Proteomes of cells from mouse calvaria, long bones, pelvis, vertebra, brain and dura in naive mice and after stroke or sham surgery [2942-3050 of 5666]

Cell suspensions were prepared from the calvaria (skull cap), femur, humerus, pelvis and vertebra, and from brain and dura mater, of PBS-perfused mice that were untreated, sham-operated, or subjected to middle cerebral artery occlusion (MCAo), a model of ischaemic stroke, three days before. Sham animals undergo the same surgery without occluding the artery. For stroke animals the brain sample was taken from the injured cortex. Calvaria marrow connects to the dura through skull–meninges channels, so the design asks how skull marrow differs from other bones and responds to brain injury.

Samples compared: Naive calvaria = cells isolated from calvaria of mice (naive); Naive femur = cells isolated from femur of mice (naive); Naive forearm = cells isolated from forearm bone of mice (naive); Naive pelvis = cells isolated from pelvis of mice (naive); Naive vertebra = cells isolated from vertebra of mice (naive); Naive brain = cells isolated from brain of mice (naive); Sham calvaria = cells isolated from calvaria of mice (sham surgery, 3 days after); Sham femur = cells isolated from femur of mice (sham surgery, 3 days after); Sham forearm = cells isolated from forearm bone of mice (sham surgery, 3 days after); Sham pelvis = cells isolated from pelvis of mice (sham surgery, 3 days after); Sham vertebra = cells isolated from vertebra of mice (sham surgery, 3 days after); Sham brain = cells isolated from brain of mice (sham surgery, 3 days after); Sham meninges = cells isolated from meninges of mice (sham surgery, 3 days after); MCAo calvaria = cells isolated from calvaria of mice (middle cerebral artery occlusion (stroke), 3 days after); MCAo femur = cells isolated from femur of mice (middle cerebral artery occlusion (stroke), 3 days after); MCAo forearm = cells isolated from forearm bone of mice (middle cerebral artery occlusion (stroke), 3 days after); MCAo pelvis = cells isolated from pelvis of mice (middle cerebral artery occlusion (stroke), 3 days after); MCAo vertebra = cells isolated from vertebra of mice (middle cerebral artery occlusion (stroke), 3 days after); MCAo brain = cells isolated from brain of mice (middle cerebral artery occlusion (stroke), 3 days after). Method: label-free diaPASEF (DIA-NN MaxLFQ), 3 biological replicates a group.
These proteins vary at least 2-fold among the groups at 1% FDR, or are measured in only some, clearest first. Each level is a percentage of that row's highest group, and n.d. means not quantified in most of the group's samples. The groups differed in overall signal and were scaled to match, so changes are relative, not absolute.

Symbol	Naive calvaria	Naive femur	Naive forearm	Naive pelvis	Naive vertebra	Naive brain	Sham calvaria	Sham femur	Sham forearm	Sham pelvis	Sham vertebra	Sham brain	Sham meninges	MCAo calvaria	MCAo femur	MCAo forearm	MCAo pelvis	MCAo vertebra	MCAo brain
Ppp1r2	23	41	40	38	28	35	34	49	62	47	48	64	n.d.	32	29	28	23	24	100
Hspb6	n.d.	n.d.	22	27	67	n.d.	n.d.	n.d.	31	25	100	n.d.	n.d.	n.d.	n.d.	24	27	100	n.d.
Lingo1	n.d.	n.d.	n.d.	n.d.	16	53	n.d.	n.d.	n.d.	n.d.	n.d.	100	n.d.	n.d.	n.d.	n.d.	n.d.	n.d.	85
Sec11c	100	52	60	63	54	39	95	68	71	61	78	28	51	82	58	72	65	90	32
Fbxo6	35	n.d.	33	13	33	74	n.d.	n.d.	n.d.	n.d.	27	100	n.d.	n.d.	n.d.	n.d.	n.d.	32	60
Smarcc2	65	65	76	68	60	29	90	77	100	86	87	84	80	81	68	81	76	63	53
Ikbip	31	n.d.	19	n.d.	24	n.d.	n.d.	n.d.	n.d.	n.d.	33	n.d.	100	n.d.	n.d.	17	n.d.	29	n.d.
Rnf112	n.d.	88	100	34	83	n.d.	30	41	60	53	39	6	31	n.d.	22	22	31	22	n.d.
Dnajb6	29	45	31	37	34	100	n.d.	31	37	36	29	76	n.d.	n.d.	n.d.	35	23	46	75
Rbm7	59	100	76	85	58	n.d.	87	55	62	66	41	n.d.	n.d.	41	47	61	56	50	20
Ctbp2	79	43	50	49	41	46	80	39	39	49	39	n.d.	100	67	40	34	49	49	23
Dis3l2	n.d.	27	25	25	15	27	n.d.	26	29	27	20	20	n.d.	n.d.	100	25	28	26	21
Ptms	33	31	37	25	33	32	47	20	34	28	41	57	78	62	13	28	19	29	100
Hprt1	52	62	73	64	60	70	46	73	72	69	65	63	31	54	50	80	84	62	100
Myo15a	n.d.	n.d.	17	n.d.	n.d.	n.d.	n.d.	n.d.	n.d.	10	69	n.d.	n.d.	n.d.	n.d.	n.d.	n.d.	100	n.d.
Nefm	n.d.	37	n.d.	n.d.	15	38	n.d.	n.d.	n.d.	n.d.	17	62	12	n.d.	n.d.	n.d.	n.d.	17	100
Cadm4	n.d.	n.d.	n.d.	n.d.	17	73	n.d.	n.d.	n.d.	n.d.	22	78	n.d.	n.d.	n.d.	n.d.	n.d.	15	100
Ugt1a9/Ugt1a1/Ugt1a7	50	46	52	59	63	n.d.	39	63	79	91	88	16	n.d.	n.d.	100	72	87	85	n.d.
Mgp	n.d.	n.d.	10	n.d.	15	n.d.	67	n.d.	n.d.	n.d.	21	n.d.	61	28	n.d.	36	n.d.	100	n.d.
Nptx2	41	22	34	30	31	31	71	72	93	59	67	62	n.d.	73	65	n.d.	100	n.d.	50
Gpkow	41	77	70	100	65	n.d.	39	64	57	70	46	n.d.	n.d.	n.d.	57	57	62	58	24
Aimp1	63	99	82	88	76	31	80	96	100	100	88	65	67	89	78	85	93	60	49
Cetn2	40	48	46	44	42	50	47	38	34	46	32	91	n.d.	25	32	39	36	17	100
Cwc15	39	74	65	67	48	n.d.	37	100	85	70	54	26	n.d.	45	25	77	52	35	n.d.
Padi4	36	32	38	42	34	100	42	50	48	49	45	n.d.	n.d.	41	43	45	56	45	n.d.
Rpl6	82	35	49	43	49	34	43	83	76	55	76	39	46	52	41	58	60	100	23
Thtpa	32	44	39	38	39	59	n.d.	33	23	34	31	67	n.d.	n.d.	n.d.	35	37	31	100
Glt8d1	61	26	28	24	n.d.	n.d.	n.d.	21	20	14	n.d.	n.d.	100	n.d.	n.d.	n.d.	30	n.d.	n.d.
Upf1	99	88	95	90	81	56	90	92	89	91	76	49	54	99	100	97	100	88	45
Nudt7	n.d.	30	30	49	39	18	34	49	59	71	100	24	68	n.d.	44	37	51	60	n.d.
Pgk2	32	47	45	50	47	100	n.d.	41	37	33	32	47	n.d.	37	22	35	43	47	43
Mdp1	n.d.	36	35	28	27	34	21	60	47	49	34	86	n.d.	56	57	36	47	43	100
Mtrr	31	40	40	36	48	43	n.d.	26	28	30	36	44	100	29	18	38	40	28	39
Igsf1	n.d.	20	26	27	64	100	n.d.	30	n.d.	27	37	70	n.d.	n.d.	n.d.	56	41	51	69
Rpl37a	67	36	33	43	39	22	73	48	60	55	88	n.d.	73	47	69	47	60	100	17
Cdk19	n.d.	58	53	51	38	15	n.d.	43	49	50	27	n.d.	n.d.	n.d.	100	29	46	30	n.d.
Tra2a	31	43	39	42	28	14	16	39	34	31	37	24	40	29	100	35	42	38	19
Neto1	n.d.	n.d.	n.d.	n.d.	n.d.	49	n.d.	26	25	n.d.	21	100	92	n.d.	n.d.	n.d.	n.d.	64	66
Taf9	49	100	84	91	85	17	25	59	80	77	48	21	35	33	15	58	60	32	23
Trip11	17	27	23	20	20	100	25	27	31	29	28	12	n.d.	23	30	21	22	21	17
Nif3l1	52	51	52	52	47	100	52	33	44	40	40	53	55	n.d.	52	44	50	42	82
Anxa8	38	30	33	38	72	100	29	42	24	30	68	58	61	66	31	36	40	63	87
Pdk4	n.d.	n.d.	n.d.	n.d.	42	n.d.	n.d.	n.d.	25	18	39	n.d.	n.d.	n.d.	n.d.	15	20	100	n.d.
Txlna	49	86	71	75	67	25	100	96	90	74	63	27	n.d.	58	71	83	74	42	27
Snx30	n.d.	46	34	29	n.d.	94	n.d.	44	27	n.d.	29	78	n.d.	n.d.	n.d.	n.d.	31	n.d.	100
Gba1	53	48	42	45	51	39	63	46	39	42	45	32	100	61	64	59	56	62	31
Sf3b4	60	100	98	69	53	25	n.d.	39	35	21	42	n.d.	n.d.	37	41	59	57	57	32
Ppif	n.d.	66	47	68	62	96	n.d.	38	12	57	80	68	n.d.	n.d.	95	39	n.d.	73	100
Rdh5	n.d.	n.d.	n.d.	n.d.	n.d.	17	n.d.	n.d.	n.d.	n.d.	n.d.	100	n.d.	n.d.	n.d.	n.d.	n.d.	n.d.	17
Dhx38	48	71	74	76	61	n.d.	n.d.	73	78	74	59	n.d.	n.d.	69	72	74	100	71	n.d.
Rab3d	100	72	71	72	77	26	46	57	52	76	68	32	30	95	92	80	64	63	34
Cyth2	n.d.	n.d.	n.d.	n.d.	n.d.	90	n.d.	25	n.d.	n.d.	n.d.	85	n.d.	n.d.	n.d.	n.d.	n.d.	n.d.	100
Vat1l	n.d.	n.d.	n.d.	n.d.	12	70	n.d.	n.d.	n.d.	n.d.	15	53	13	n.d.	88	100	n.d.	11	76
Mettl7a1	35	23	22	n.d.	36	41	n.d.	22	32	23	38	36	100	n.d.	54	34	28	40	27
Afg2a	37	40	42	40	38	45	29	46	38	38	30	22	23	30	100	40	45	40	44
Arrb1	49	47	46	44	42	100	45	34	27	27	28	47	39	37	42	37	33	24	60
Mapk10/Mapk8/Mapk9	n.d.	n.d.	n.d.	n.d.	n.d.	100	n.d.	n.d.	n.d.	n.d.	n.d.	67	n.d.	n.d.	n.d.	n.d.	18	n.d.	54
Ttc9b	n.d.	n.d.	n.d.	n.d.	100	50	n.d.	n.d.	n.d.	n.d.	n.d.	28	n.d.	n.d.	n.d.	19	23	99	70
Lig3	n.d.	89	85	88	72	n.d.	41	78	70	79	60	n.d.	n.d.	32	100	76	88	71	n.d.
Tmed1	51	41	35	38	59	n.d.	83	30	33	34	51	n.d.	100	n.d.	46	32	30	29	n.d.
Coq6	n.d.	17	19	20	55	30	n.d.	15	16	21	43	15	n.d.	n.d.	100	15	14	40	24
Asap2	n.d.	n.d.	n.d.	38	25	88	n.d.	n.d.	n.d.	n.d.	n.d.	99	n.d.	n.d.	n.d.	36	39	n.d.	100
Hsd17b12	84	39	37	41	56	100	69	40	45	40	67	82	98	51	48	35	55	60	57
Vps50	n.d.	24	37	31	32	100	n.d.	22	29	30	25	55	n.d.	n.d.	n.d.	33	37	27	65
Tnfrsf21	n.d.	29	27	29	29	96	n.d.	27	n.d.	31	n.d.	97	n.d.	n.d.	n.d.	19	n.d.	25	100
St13	38	56	53	52	52	57	36	55	48	45	41	67	38	47	26	45	38	39	100
Cpne1	83	47	47	50	59	55	70	53	41	45	69	52	52	100	47	85	78	81	47
Ppih	92	86	95	89	70	36	100	96	79	78	64	38	48	79	50	81	97	78	34
Nit1	67	45	50	46	56	100	50	39	48	56	57	78	n.d.	42	65	52	60	62	84
Hsp90aa1	60	60	72	62	54	87	57	63	69	54	56	69	29	57	39	57	60	52	100
Uchl3	50	78	86	79	72	76	50	58	72	72	58	83	21	59	38	58	73	66	100
Ube2m	43	57	54	57	55	84	39	61	62	58	56	100	n.d.	52	37	72	63	52	98
Ahnak2	n.d.	n.d.	n.d.	n.d.	68	n.d.	n.d.	n.d.	n.d.	23	90	34	100	n.d.	n.d.	36	n.d.	68	36
Itga2	44	37	40	27	41	n.d.	39	31	25	27	27	n.d.	n.d.	100	30	26	30	33	n.d.
Apoa2	32	23	29	50	63	n.d.	100	33	36	44	72	n.d.	89	66	19	19	41	61	n.d.
Vps28	50	31	31	33	33	53	37	44	36	31	41	72	n.d.	n.d.	n.d.	41	53	37	100
Rsl1d1	75	64	67	79	61	n.d.	n.d.	54	54	67	56	22	n.d.	100	88	57	81	71	n.d.
Cnot2	n.d.	40	46	47	38	n.d.	n.d.	49	42	51	37	24	n.d.	34	100	43	43	n.d.	18
Sos2	n.d.	n.d.	10	n.d.	23	19	n.d.	26	29	23	19	9	n.d.	n.d.	100	21	22	n.d.	87
Slc30a3	n.d.	n.d.	n.d.	n.d.	n.d.	75	n.d.	n.d.	n.d.	n.d.	13	100	n.d.	n.d.	n.d.	n.d.	n.d.	n.d.	72
Gsdme	52	56	63	58	54	39	46	49	50	54	47	23	n.d.	50	100	62	73	57	30
Pick1	n.d.	n.d.	n.d.	n.d.	10	100	n.d.	n.d.	n.d.	n.d.	6	50	n.d.	n.d.	n.d.	n.d.	n.d.	n.d.	54
Notch3	37	n.d.	16	n.d.	17	13	100	n.d.	n.d.	n.d.	n.d.	n.d.	41	66	n.d.	6	n.d.	26	n.d.
Fmnl2	n.d.	58	47	57	56	100	n.d.	31	33	45	45	82	n.d.	n.d.	n.d.	n.d.	31	33	77
Hif1an	n.d.	n.d.	n.d.	n.d.	n.d.	100	n.d.	n.d.	n.d.	n.d.	n.d.	57	16	n.d.	n.d.	n.d.	n.d.	n.d.	44
Ppp2r2d	n.d.	25	33	39	31	80	n.d.	42	39	37	30	80	n.d.	n.d.	25	27	37	31	100
Cul3	45	42	45	43	38	100	56	42	40	36	40	85	43	47	29	48	47	39	62
Zfand6	46	100	69	81	65	17	n.d.	78	72	56	50	43	n.d.	n.d.	46	57	49	41	26
Dr1	45	79	51	63	52	n.d.	24	90	64	59	58	n.d.	n.d.	62	47	100	55	41	33
Sgpl1	78	48	53	46	58	32	76	53	60	52	59	n.d.	100	70	42	67	62	69	19
Steap4	44	30	28	29	50	n.d.	45	31	44	46	60	n.d.	100	20	67	31	24	37	n.d.
Bag1	n.d.	73	76	83	63	28	n.d.	80	74	82	71	64	n.d.	43	95	100	79	58	36
Ints6	33	39	34	38	25	8	31	26	28	37	26	39	100	42	55	27	23	26	n.d.
Kif3b	n.d.	6	5	12	19	10	n.d.	4	8	4	6	4	n.d.	100	13	7	14	21	6
E0CYV9	n.d.	n.d.	n.d.	n.d.	n.d.	29	n.d.	n.d.	n.d.	n.d.	n.d.	38	n.d.	n.d.	n.d.	n.d.	n.d.	n.d.	100
Rdh14	59	32	31	30	34	100	30	30	35	36	42	73	63	n.d.	32	32	38	45	81
Erbin	45	56	69	62	50	23	46	68	71	68	72	27	48	43	100	52	63	51	44
Psd4	34	48	38	43	31	n.d.	70	38	53	44	37	n.d.	n.d.	36	100	41	40	37	n.d.
Ccdc124	34	89	72	92	72	30	44	100	84	77	59	61	n.d.	29	27	77	47	36	65
Mlf2	n.d.	n.d.	n.d.	n.d.	n.d.	58	n.d.	n.d.	n.d.	n.d.	19	100	n.d.	n.d.	n.d.	n.d.	n.d.	n.d.	83
Txndc9	59	100	79	77	60	58	20	59	53	54	49	42	n.d.	n.d.	97	61	55	48	64
Cd82	58	100	78	81	70	44	26	92	86	87	82	94	n.d.	33	61	66	49	35	87
Ldlr	n.d.	n.d.	n.d.	n.d.	n.d.	n.d.	n.d.	n.d.	n.d.	n.d.	n.d.	n.d.	n.d.	n.d.	n.d.	n.d.	10	100	n.d.
Myo9a	89	100	91	82	99	29	58	87	61	64	64	31	70	79	42	94	98	65	42
Gspt1	88	89	83	80	64	53	66	68	74	57	59	36	75	86	100	62	70	60	42
Sfxn2	n.d.	16	15	15	17	n.d.	n.d.	14	19	19	24	n.d.	100	n.d.	n.d.	13	17	14	n.d.
Capg	58	90	91	87	80	n.d.	59	80	100	88	70	n.d.	n.d.	83	47	95	83	62	20
Cd38	50	57	49	40	41	17	55	44	45	49	48	18	32	24	100	47	50	51	n.d.
Acat2	43	36	36	38	31	82	57	31	33	35	41	100	55	48	52	30	38	40	66